Proteome of parental and RFX7 knock-out human U2OS osteosarcoma cells treated with Nutlin-3a or DMSO

U2OS osteosarcoma cells carry wild-type p53. Nutlin-3a blocks the MDM2–p53 interaction, so p53 is stabilised and switches on its target genes. RFX7 is a transcription factor activated downstream of p53, and it drives genes such as PDCD4 and PIK3IP1. Parental cells and an RFX7 knock-out clone, made by CRISPR/Cas9 and single-cell cloning, were treated for 24 h with 10 µM Nutlin-3a or with DMSO solvent.

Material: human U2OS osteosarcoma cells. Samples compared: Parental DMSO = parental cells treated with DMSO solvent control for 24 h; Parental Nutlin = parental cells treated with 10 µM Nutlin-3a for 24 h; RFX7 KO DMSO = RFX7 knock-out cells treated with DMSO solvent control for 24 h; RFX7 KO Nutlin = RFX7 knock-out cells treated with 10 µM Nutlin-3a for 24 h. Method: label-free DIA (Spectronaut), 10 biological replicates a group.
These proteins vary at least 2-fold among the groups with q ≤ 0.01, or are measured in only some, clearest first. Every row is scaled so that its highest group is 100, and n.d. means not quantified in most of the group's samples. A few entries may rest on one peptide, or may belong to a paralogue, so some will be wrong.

| gene | accession | Parental DMSO | Parental Nutlin | RFX7 KO DMSO | RFX7 KO Nutlin |
| --- | --- | --- | --- | --- | --- |
| SERPINB5 | P36952 | 11 | 64 | 25 | 100 |
| UBE2T | Q9NPD8 | 100 | 17 | 76 | 9 |
| GAGE7/GAGE12F/GAGE12G/… | O76087 | 94 | 100 | 4 | 5 |
| TPX2 | Q9ULW0 | 100 | 20 | 95 | 9 |
| CENPE | Q02224 | 2 | 70 | 2 | 100 |
| TACC3 | Q9Y6A5 | 100 | 29 | 77 | 13 |
| SERPINE1 | P05121 | 24 | 100 | 19 | 54 |
| EPS8L2 | Q9H6S3 | 20 | 67 | 46 | 100 |
| RAD51AP1 | Q96B01 | 100 | 18 | 86 | 15 |
| KIF23 | Q02241 | 98 | 35 | 100 | 20 |
| UBE2S | Q16763 | 100 | 25 | 86 | 17 |
| H1-4 | P10412 | 7 | 100 | 4 | 83 |
| FAS | P25445 | 16 | 74 | 31 | 100 |
| KIF2C | Q99661 | 100 | 34 | 73 | 21 |
| TOP2A | P11388 | 100 | 32 | 81 | 22 |
| NCAPD3 | P42695 | 100 | 31 | 71 | 18 |
| RRM2B | Q7LG56 | 24 | 75 | 50 | 100 |
| GMNN | O75496 | 100 | <1 | 82 | n.d. |
| AURKB | Q96GD4 | 50 | 9 | 24 | 100 |
| DGKA | P23743 | 23 | 79 | 34 | 100 |
| KIF20A | O95235 | 100 | 23 | 82 | 14 |
| CDCA8 | Q53HL2 | 100 | 21 | 92 | 11 |
| CCNA2 | P20248 | 100 | 24 | 83 | 13 |
| KIF11 | P52732 | 100 | 40 | 72 | 24 |
| NDC80 | O14777 | 100 | 41 | 77 | 26 |
| NCAPG2 | Q86XI2 | 100 | 33 | 92 | 20 |
| RRM2 | P31350 | 100 | 19 | 82 | 14 |
| GTSE1 | Q9NYZ3 | 100 | 6 | 78 | n.d. |
| CCNB1 | P14635 | 100 | 17 | 68 | 11 |
| CDC20 | Q12834 | 94 | 18 | 100 | 9 |
| UBE2C | O00762 | 100 | 17 | 81 | 7 |
| CDCA5 | Q96FF9 | 100 | 21 | 93 | 15 |
| MKI67 | P46013 | 100 | 37 | 100 | 30 |
| PRIM2 | P49643 | 100 | 43 | 79 | 31 |
| TIMELESS | Q9UNS1 | 100 | 27 | 82 | 21 |
| CKS2 | P33552 | 100 | 58 | 76 | 21 |
| TK1 | P04183 | 100 | 30 | 67 | 15 |
| CHAF1B | Q13112 | 100 | 37 | 76 | 27 |
| BCL2L1 | Q07817 | 35 | 80 | 47 | 100 |
| CIT | O14578 | 100 | 39 | 99 | 31 |
| DHFR | P00374 | 100 | 31 | 69 | 18 |
| HMOX1 | P09601 | 31 | 100 | 30 | 91 |
| TRIML2 | Q8N7C3 | 23 | 75 | 27 | 100 |
| NUF2 | Q9BZD4 | 100 | 51 | 76 | 32 |
| TIPIN | Q9BVW5 | 100 | 24 | 79 | 20 |
| DLGAP5 | Q15398 | 100 | 42 | 98 | 32 |
| INPP1 | P49441 | 38 | 75 | 55 | 100 |
| ECT2 | Q9H8V3 | 100 | 25 | 82 | 11 |
| TBC1D2 | Q9BYX2 | 26 | 71 | 47 | 100 |
| TRIM22 | Q8IYM9 | 31 | 87 | 61 | 100 |
| PRIM1 | P49642 | 100 | 37 | 69 | 28 |
| CKAP2 | Q8WWK9 | 100 | 50 | 88 | 18 |
| CDC45 | O75419 | 100 | 47 | 80 | 30 |
| CDCA2 | Q69YH5 | 100 | 13 | 88 | 20 |
| SMCHD1 | A6NHR9 | 100 | 59 | 73 | 40 |
| PHLDA3 | Q9Y5J5 | 20 | 100 | 41 | 93 |
| ANXA4 | P09525 | 42 | 86 | 50 | 100 |
| MAGEC1 | O60732 | 88 | 100 | 11 | 19 |
| LRP1 | Q07954 | 38 | 85 | 53 | 100 |
| ANKRD1 | Q15327 | 100 | 4 | 27 | 4 |
| RACGAP1 | Q9H0H5 | 100 | 30 | 82 | 26 |
| ITGA2 | P17301 | 39 | 100 | 29 | 86 |
| CYP4F2/CYP4F3/CYP4F11/… | P78329 | 32 | 69 | 55 | 100 |
| PSRC1 | Q6PGN9 | 97 | 16 | 100 | 20 |
| WDR62 | O43379 | 100 | 57 | 83 | 30 |
| CD82 | P27701 | 6 | 85 | 11 | 100 |
| TMEM63B | Q5T3F8 | 38 | 91 | 49 | 100 |
| ATAD2 | Q6PL18 | 100 | 39 | 95 | 36 |
| UHRF1 | Q96T88 | 100 | 31 | 75 | 30 |
| PDCD4 | Q53EL6 | 60 | 100 | 31 | 26 |
| CMBL | Q96DG6 | 30 | 88 | 41 | 100 |
| PSTPIP2 | Q9H939 | 23 | 58 | 31 | 100 |
| PRC1 | O43663 | 100 | 17 | 92 | 14 |
| TNNC1 | P63316 | 30 | 26 | 100 | 89 |
| SESN2 | P58004 | 34 | 85 | 39 | 100 |
| AMIGO2 | Q86SJ2 | 27 | 50 | 43 | 100 |
| CDK1 | P06493 | 100 | 52 | 81 | 37 |
| ZWINT | O95229 | 85 | 27 | 100 | 21 |
| ELAC2 | Q9BQ52 | 100 | 74 | 51 | 41 |
| CDKN1A | P38936 | 29 | 72 | 22 | 100 |
| CYFIP2 | Q96F07 | 37 | 89 | 65 | 100 |
| CSPG4 | Q6UVK1 | 30 | 56 | 51 | 100 |
| MIS18A | Q9NYP9 | 100 | 36 | 97 | 34 |
| GINS4 | Q9BRT9 | 100 | 58 | 78 | 40 |
| APOBEC3C | Q9NRW3 | 39 | 94 | 47 | 100 |
| NADSYN1 | Q6IA69 | 31 | 81 | 36 | 100 |
| PCLAF | Q15004 | 100 | 13 | 91 | 16 |
| SPANXB1 | Q9NS25 | 30 | 25 | 71 | 100 |
| POLE | Q07864 | 100 | 45 | 80 | 38 |
| MAZ | P56270 | 100 | 42 | 92 | 38 |
| TP53I3 | Q53FA7 | 33 | 81 | 47 | 100 |
| FTH1 | P02794 | 53 | 100 | 34 | 100 |
| KIF4A | O95239 | 100 | 52 | 92 | 47 |
| NINJ1 | Q92982 | 37 | 91 | 48 | 100 |
| SPAG5 | Q96R06 | 100 | 48 | 89 | 35 |
| HELLS | Q9NRZ9 | 100 | 40 | 93 | 26 |
| GPC1 | P35052 | 29 | 100 | 46 | 93 |
| IQGAP3 | Q86VI3 | 99 | 53 | 100 | 40 |
| ABAT | P80404 | 45 | 100 | 43 | 60 |
| CHEK1 | O14757 | 100 | 25 | 74 | 22 |
| POLE4 | Q9NR33 | 100 | 52 | 89 | 36 |
| WDHD1 | O75717 | 100 | 46 | 74 | 40 |
| PARD6G | Q9BYG4 | 29 | 77 | 42 | 100 |
| PFAS | O15067 | 100 | 96 | 55 | 47 |
| ARHGAP5 | Q13017 | 49 | 54 | 100 | 92 |
| SPDL1 | Q96EA4 | 100 | 20 | 89 | n.d. |
| HECTD1 | Q9ULT8 | 53 | 35 | 100 | 78 |
| GINS2 | Q9Y248 | 100 | 58 | 84 | 45 |
| MAD2L1 | Q13257 | 100 | 65 | 76 | 36 |
| KANK2 | Q63ZY3 | 93 | 40 | 100 | 45 |
| CAVIN2 | O95810 | 26 | 55 | 41 | 100 |
| POLA2 | Q14181 | 94 | 63 | 100 | 45 |
| MCM7 | P33993 | 100 | 71 | 81 | 48 |
| GLRX | P35754 | 36 | 68 | 50 | 100 |
| GINS3 | Q9BRX5 | 100 | 68 | 81 | 48 |
| STRN3 | Q13033 | 47 | 52 | 95 | 100 |
| LAMB3 | Q13751 | 38 | 76 | 59 | 100 |
| KPNA2 | P52292 | 100 | 49 | 81 | 39 |
| PLK1 | P53350 | 100 | 26 | 72 | 8 |
| CENPK | Q9BS16 | 100 | 50 | 95 | 38 |
| CDK6 | Q00534 | 100 | 38 | 97 | 46 |
| FDXR | P22570 | 40 | 94 | 53 | 100 |
| LCP1 | P13796 | 100 | 99 | 25 | 38 |
| RIF1 | Q5UIP0 | 100 | 56 | 90 | 44 |
| KIFC1 | Q9BW19 | 100 | 25 | 87 | 30 |
| EFNB1 | P98172 | 24 | 91 | 31 | 100 |
| NUSAP1 | Q9BXS6 | 87 | 12 | 100 | 56 |
| RPL22L1 | Q6P5R6 | 83 | 100 | 30 | 37 |
| HAUS8 | Q9BT25 | 100 | 49 | 79 | 37 |
| SSBP3 | Q9BWW4 | 100 | 63 | 71 | 38 |
| CENPH | Q9H3R5 | 100 | 43 | 77 | 31 |
| GPNMB | Q14956 | 35 | 51 | 72 | 100 |
| MIA2 | Q96PC5 | 44 | 40 | 96 | 100 |
| KIF22 | Q14807 | 15 | 6 | 10 | 100 |
| AHNAK2 | Q8IVF2 | 47 | 68 | 67 | 100 |
| SDC2 | P34741 | 43 | 23 | 100 | 65 |
| TNFRSF10B | O14763 | 29 | 74 | 47 | 100 |
| COQ8A | Q8NI60 | 41 | 100 | 33 | 60 |
| HSPG2 | P98160 | 22 | 69 | 48 | 100 |
| RIN1 | Q13671 | 44 | 90 | 52 | 100 |
| GPRASP2 | Q96D09 | 59 | 43 | 100 | 95 |
| LIN9 | Q5TKA1 | 100 | 48 | 97 | 43 |
| EPPK1 | P58107 | 100 | 8 | 9 | 15 |
| CTSB | P07858 | 40 | 81 | 49 | 100 |
| SSC4D | Q8WTU2 | 26 | 42 | 69 | 100 |
| PLCD1 | P51178 | 40 | 69 | 57 | 100 |
| TCF25 | Q9BQ70 | 63 | 50 | 100 | 90 |
| GABARAPL1 | Q9H0R8 | 61 | 100 | 46 | 72 |
| CRYAB | P02511 | 55 | 100 | 38 | 55 |
| COL6A3 | P12111 | 40 | 100 | 33 | 76 |
| ZNF503 | Q96F45 | 100 | 26 | 77 | 33 |
| RECQL4 | O94761 | 100 | 44 | 100 | 45 |
| IKBIP | Q70UQ0 | 46 | 78 | 67 | 100 |
| SHMT1 | P34896 | 100 | 75 | 44 | 32 |
| USP1 | O94782 | 100 | 18 | 74 | 10 |
| MELK | Q14680 | 5 | 100 | 27 | 61 |
| FAM169A | Q9Y6X4 | 29 | 63 | 48 | 100 |
| GPX1 | P07203 | 50 | 83 | 66 | 100 |
| DUSP11 | O75319 | 43 | 73 | 52 | 100 |
| PDLIM2 | Q96JY6 | 40 | 59 | 73 | 100 |
| FAM177A1 | Q8N128 | 40 | 34 | 100 | 66 |
| DTD2 | Q96FN9 | 47 | 39 | 95 | 100 |
| DIAPH3 | Q9NSV4 | 94 | 50 | 100 | 39 |
| PEX13 | Q92968 | 59 | 47 | 95 | 100 |
| KNSTRN | Q9Y448 | 91 | 44 | 100 | 35 |
| PI4K2A | Q9BTU6 | 59 | 100 | 47 | 57 |
| TM7SF3 | Q9NS93 | 27 | 79 | 37 | 100 |
| TIGAR | Q9NQ88 | 52 | 96 | 50 | 100 |
| DPYSL4 | O14531 | 39 | 73 | 63 | 100 |
| SLC12A4 | Q9UP95 | 45 | 66 | 82 | 100 |
| FAM83D | Q9H4H8 | 100 | 49 | 71 | 29 |
| PARP2 | Q9UGN5 | 100 | 49 | 86 | 45 |
| MAP1A | P78559 | 45 | 60 | 73 | 100 |
| FGF1 | P05230 | 48 | 88 | 52 | 100 |
| FN1 | P02751 | 37 | 100 | 39 | 99 |
| POLA1 | P09884 | 100 | 70 | 90 | 43 |
| RETSAT | Q6NUM9 | 54 | 100 | 47 | 91 |
| SCO1 | O75880 | 100 | 91 | 42 | 54 |
| CLIP4 | Q8N3C7 | 36 | 62 | 69 | 100 |
| CKS1B | P61024 | 100 | 49 | 77 | 48 |
| SRP54 | P61011 | 48 | 56 | 80 | 100 |
| CRYGS | P22914 | 22 | 37 | 88 | 100 |
| APP | P05067 | 48 | 72 | 58 | 100 |
| GEMIN2 | O14893 | 49 | 46 | 100 | 84 |
| STX6 | O43752 | 47 | 73 | 57 | 100 |
| SEMA7A | O75326 | 40 | 92 | 62 | 100 |
| SKA3 | Q8IX90 | 100 | 35 | 75 | 32 |
| FHL2 | Q14192 | 35 | 73 | 45 | 100 |
| SALL2 | Q9Y467 | 70 | 41 | 100 | 62 |
| PCYT1A | P49585 | 49 | 85 | 60 | 100 |
| ING5 | Q8WYH8 | 83 | 49 | 100 | 48 |
| TIMP1 | P01033 | 40 | 100 | 38 | 97 |
| GJA1 | P17302 | 65 | 37 | 100 | 36 |
| COL6A1 | P12109 | 56 | 100 | 45 | 77 |
| MYL9 | P24844 | 41 | 47 | 91 | 100 |
| FTL | P02792 | 58 | 90 | 41 | 100 |
| CDK14 | O94921 | 35 | 100 | 51 | 87 |
| ARVCF | O00192 | 44 | 100 | 57 | 90 |
| MCM5 | P33992 | 100 | 73 | 75 | 47 |
| MICALL1 | Q8N3F8 | 47 | 76 | 59 | 100 |
| USP22 | Q9UPT9 | 100 | 54 | 67 | 40 |
| L1RE1 | Q9UN81 | 47 | 60 | 76 | 100 |
| CHAF1A | Q13111 | 100 | 43 | 89 | 32 |
| GRN | P28799 | 33 | 100 | 33 | 79 |
| ANLN | Q9NQW6 | 100 | 25 | 97 | 65 |
| TTYH3 | Q9C0H2 | 56 | 100 | 47 | 89 |
| RND3 | P61587 | 36 | 98 | 66 | 100 |
| TGFB1I1 | O43294 | 45 | 63 | 91 | 100 |
| LAMB1 | P07942 | 39 | 100 | 31 | 54 |
| BCL2L12 | Q9HB09 | 90 | 39 | 100 | 64 |
| CENPI | Q92674 | 100 | 46 | 90 | 45 |
| NUBPL | Q8TB37 | 54 | 46 | 100 | 98 |
| CCN1 | O00622 | 46 | 100 | 55 | 99 |
| WRAP53 | Q9BUR4 | 100 | 52 | 92 | 48 |
| FAT1 | Q14517 | 39 | 83 | 88 | 100 |
| SLC30A1 | Q9Y6M5 | 41 | 77 | 62 | 100 |
| PBK | Q96KB5 | 100 | 50 | 87 | 49 |
| SPA17 | Q15506 | 91 | 47 | 100 | 52 |
| POLE2 | P56282 | 100 | 65 | 93 | 48 |
| ACSS2 | Q9NR19 | 48 | 70 | 80 | 100 |
| MASTL | Q96GX5 | 92 | 44 | 100 | 44 |
| CALCOCO1 | Q9P1Z2 | 27 | 75 | 50 | 100 |
| C1orf198 | Q9H425 | 59 | 41 | 100 | 56 |
| CST3 | P01034 | 48 | 83 | 55 | 100 |
| GTF3C2 | Q8WUA4 | 100 | 55 | 96 | 42 |
| CTH | P32929 | 100 | 97 | 44 | 54 |
| DDB2 | Q92466 | 47 | 88 | 71 | 100 |
| WRN | Q14191 | 100 | 54 | 81 | 49 |
| MCC | P23508 | 48 | 100 | 55 | 99 |
| SKP2 | Q13309 | 78 | n.d. | 100 | 38 |
| RMI1 | Q9H9A7 | 100 | 49 | 71 | 34 |
| LAMC2 | Q13753 | 46 | 91 | 71 | 100 |
| TOP3A | Q13472 | 100 | 55 | 54 | 40 |
| OIP5 | O43482 | 95 | 35 | 100 | 44 |
| SSNA1 | O43805 | 100 | 66 | 54 | 37 |
| TEP1 | Q99973 | 48 | 76 | 59 | 100 |
| DCLK1 | O15075 | 39 | 76 | 70 | 100 |
| CENPF | P49454 | 100 | 24 | 83 | 35 |
| NSD2 | O96028 | 87 | 57 | 100 | 49 |
| KIF14 | Q15058 | 100 | 56 | 78 | 44 |
| CTSV | O60911 | 82 | 41 | 100 | 47 |
| OPTN | Q96CV9 | 49 | 83 | 59 | 100 |
| TLE3 | Q04726 | 100 | 72 | 79 | 46 |
| SQSTM1 | Q13501 | 44 | 53 | 53 | 100 |
| GABARAPL2 | P60520 | 72 | 45 | 100 | 75 |
| AGRN | O00468 | 50 | 80 | 65 | 100 |
| HJURP | Q8NCD3 | 100 | 18 | 74 | 14 |
| E2F4 | Q16254 | 41 | 74 | 52 | 100 |
| CLSTN3 | Q9BQT9 | 31 | 73 | 45 | 100 |
| GPC6 | Q9Y625 | 39 | 84 | 43 | 100 |
| FIGNL1 | Q6PIW4 | 90 | 41 | 100 | 50 |
| SKA1 | Q96BD8 | 100 | 74 | 79 | 45 |
| FANCI | Q9NVI1 | 100 | 61 | 83 | 50 |
| CASP2 | P42575 | 100 | 48 | 92 | 36 |
| LOXL4 | Q96JB6 | 50 | 100 | 46 | 77 |
| ALKBH5 | Q6P6C2 | 100 | 67 | 52 | 32 |
| TFAP4 | Q01664 | 100 | 65 | 70 | 27 |
| MAP2K4 | P45985 | 100 | 90 | 42 | 52 |
| SLC9A1 | P19634 | 43 | 79 | 45 | 100 |
| L1CAM | P32004 | 43 | 79 | 54 | 100 |
| H1-1 | Q02539 | 100 | 68 | 81 | 46 |
| CDC25C | P30307 | 100 | 41 | 86 | 44 |
| AJUBA | Q96IF1 | 62 | 46 | 100 | 77 |
| LTBP2 | Q14767 | 42 | 100 | 47 | 80 |
| SDC4 | P31431 | 21 | 80 | 44 | 100 |
| TRAPPC6B | Q86SZ2 | 50 | 57 | 87 | 100 |
| CHCHD2 | Q9Y6H1 | 100 | 47 | 99 | 57 |
| FAM111A | Q96PZ2 | 93 | 77 | 100 | 47 |
| S100A6 | P06703 | 38 | 65 | 59 | 100 |
| ITGB4 | P16144 | 48 | 60 | 77 | 100 |
| SERPINE2 | P07093 | 49 | 85 | 55 | 100 |
| ARG2 | P78540 | 93 | 100 | 53 | 46 |
| GSN | P06396 | 48 | 100 | 51 | 96 |
| TBC1D10A | Q9BXI6 | 42 | 60 | 82 | 100 |
| CCDC85C | A6NKD9 | 80 | 44 | 100 | 59 |
| ECM1 | Q16610 | 32 | 79 | 56 | 100 |
| PSAP | P07602 | 45 | 100 | 56 | 95 |
| PTPRE | P23469 | 44 | 92 | 48 | 100 |
| TBX3 | O15119 | 46 | 100 | 38 | 69 |
| CCN2 | P29279 | 52 | 100 | 46 | 88 |
| CCDC90B | Q9GZT6 | 49 | 76 | 72 | 100 |
| HAUS1 | Q96CS2 | 87 | 68 | 100 | 49 |
| ZMYM1 | Q5SVZ6 | 100 | 60 | 90 | 50 |
| LIMA1 | Q9UHB6 | 47 | 84 | 61 | 100 |
| UGT8 | Q16880 | 100 | 43 | 94 | 50 |
| JUNB | P17275 | 61 | 100 | 40 | 61 |
| CROT | Q9UKG9 | 47 | 68 | 68 | 100 |
| ITGB8 | P26012 | 46 | 71 | 72 | 100 |
| CDCA3 | Q99618 | 96 | 25 | 97 | 100 |
| PMEPA1 | Q969W9 | 46 | 100 | 44 | 87 |
| TP53 | P04637 | n.d. | 65 | 24 | 100 |
| BICD1 | Q96G01 | 62 | 100 | 46 | 70 |
| ALOX5 | P09917 | 25 | 68 | 40 | 100 |
| CYRIA | Q9H0Q0 | 37 | 100 | 61 | 85 |
| TGFB2 | P61812 | 66 | 46 | 100 | 91 |
| MIS18BP1 | Q6P0N0 | 100 | 58 | 86 | 36 |
| KNL1 | Q8NG31 | 99 | 54 | 100 | 36 |
| ANXA8L1 | Q5VT79 | 41 | 72 | 72 | 100 |
| TMT1B | Q6UX53 | 49 | 92 | 63 | 100 |
| RBM38 | Q9H0Z9 | 50 | 73 | 66 | 100 |
| H1-10 | Q92522 | 100 | 82 | 83 | 45 |
| ZFP36L1 | Q07352 | 40 | 100 | 49 | 99 |
| VGF | O15240 | 46 | 100 | 47 | 52 |
| RAD18 | Q9NS91 | 94 | 57 | 100 | 48 |
| LIN54 | Q6MZP7 | 100 | 55 | 94 | 46 |
| SEC24D | O94855 | 49 | 87 | 97 | 100 |
| LRATD2 | Q96KN1 | 41 | 88 | 54 | 100 |
| CEP350 | Q5VT06 | 97 | 78 | 100 | 49 |
| TCEAL2 | Q9H3H9 | 73 | 47 | 100 | 71 |
| EGR1 | P18146 | 46 | 100 | 52 | 65 |
| PHGDH | O43175 | 50 | 100 | 41 | 43 |
| ZNF106 | Q9H2Y7 | 78 | 44 | 100 | 58 |
| GRK3 | P35626 | 59 | 50 | 95 | 100 |
| EID2 | Q8N6I1 | 66 | 46 | 100 | 79 |
| MYL12B | O14950 | 42 | 55 | 57 | 100 |
| KLK6 | Q92876 | 76 | 86 | 48 | 100 |
| PGK1 | P00558 | 90 | 100 | 49 | 87 |
| ZNHIT6 | Q9NWK9 | 78 | 49 | 100 | 79 |
| C9orf40 | Q8IXQ3 | 85 | 44 | 100 | 58 |
| CD70 | P32970 | 48 | 100 | 67 | 69 |
| AKR1C3 | P42330 | 46 | 70 | 100 | 82 |
| TXN2 | Q99757 | 48 | 82 | 76 | 100 |

Most mitotic and S/G2-phase proteins, such as TPX2, CCNB1, CDC20, TOP2A, RRM2 and several kinesins, fall sharply under Nutlin-3a in both backgrounds, as expected when p53 represses cell-cycle genes through p21 and DREAM; FAS, RRM2B and SERPINE1, which are classic p53 targets, rise. The knock-out is a single clonal line, so differences between parental and knock-out cells may partly reflect clonal variation rather than loss of RFX7. An example is the near loss of the GAGE cancer–testis antigens in the knock-out.